Mitochondria-enriched liver fractions from wild-type, Nrf2-knockout and Keap1-knockdown mice

Mitochondria-enriched fractions were prepared by differential centrifugation from the livers of adult female hairless Skh-1 mice of three genotypes. Nrf2 is a transcription factor that drives antioxidant and drug-metabolizing genes, and Keap1 normally targets it for degradation. Mice lacking Nrf2 therefore have low target-gene activity, while mice carrying a hypomorphic Keap1 allele have reduced Keap1 and constitutively raised Nrf2 activity. Differential centrifugation also co-sediments endoplasmic reticulum membranes, so ER enzymes are expected alongside mitochondrial proteins.

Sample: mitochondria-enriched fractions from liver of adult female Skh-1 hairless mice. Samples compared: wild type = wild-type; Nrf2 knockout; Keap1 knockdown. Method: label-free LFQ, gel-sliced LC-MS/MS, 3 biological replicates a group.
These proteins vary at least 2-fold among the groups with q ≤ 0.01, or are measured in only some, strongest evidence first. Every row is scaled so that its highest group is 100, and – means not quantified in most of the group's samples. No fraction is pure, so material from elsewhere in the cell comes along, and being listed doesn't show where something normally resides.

Htatip2 Oxidoreductase HTATIP2 [wild type = 37, Nrf2 knockout = 6, Keap1 knockdown = 100]
Cyp2a5 Cytochrome P450 2A5 [wild type = 25, Nrf2 knockout = 6, Keap1 knockdown = 100]
Ces1f Carboxylesterase 1F [wild type = 70, Nrf2 knockout = 12, Keap1 knockdown = 100]
Ephx1 Epoxide hydrolase 1 [wild type = 49, Nrf2 knockout = 17, Keap1 knockdown = 100]
Ugt2b35 UDP-glucuronosyltransferase [wild type = 22, Nrf2 knockout = 9, Keap1 knockdown = 100]
Ces1 Liver carboxylesterase 1 [wild type = 64, Nrf2 knockout = 7, Keap1 knockdown = 100]
Cyp2a4 Cytochrome P450 2A4 [wild type = 35, Nrf2 knockout = 18, Keap1 knockdown = 100]
Entpd5 Ectonucleoside triphosphate diphosphohydrolase 5 [wild type = 60, Nrf2 knockout = 18, Keap1 knockdown = 100]
Gstm1 Glutathione S-transferase Mu 1 [wild type = 15, Nrf2 knockout = 9, Keap1 knockdown = 100]
Atp6v1a V-type proton ATPase catalytic subunit A [wild type = 16, Nrf2 knockout = 100, Keap1 knockdown = 38]
Ugt2b17 UDP-glucuronosyltransferase 2B17 [wild type = 54, Nrf2 knockout = 33, Keap1 knockdown = 100]
Ugt2b1 UDP-glucuronosyltransferase [wild type = 34, Nrf2 knockout = 30, Keap1 knockdown = 100]

Most proteins that differ are Nrf2 targets involved in xenobiotic metabolism, such as carboxylesterases (Ces1, Ces1f), UDP-glucuronosyltransferases, cytochromes P450 2A4 and 2A5, epoxide hydrolase 1 and glutathione S-transferase Mu 1. Each is highest in the Keap1-knockdown livers and lowest in the Nrf2 knockouts, with wild type in between. Many of these enzymes sit in the ER, which reflects ER membranes carried into this crude mitochondrial fraction.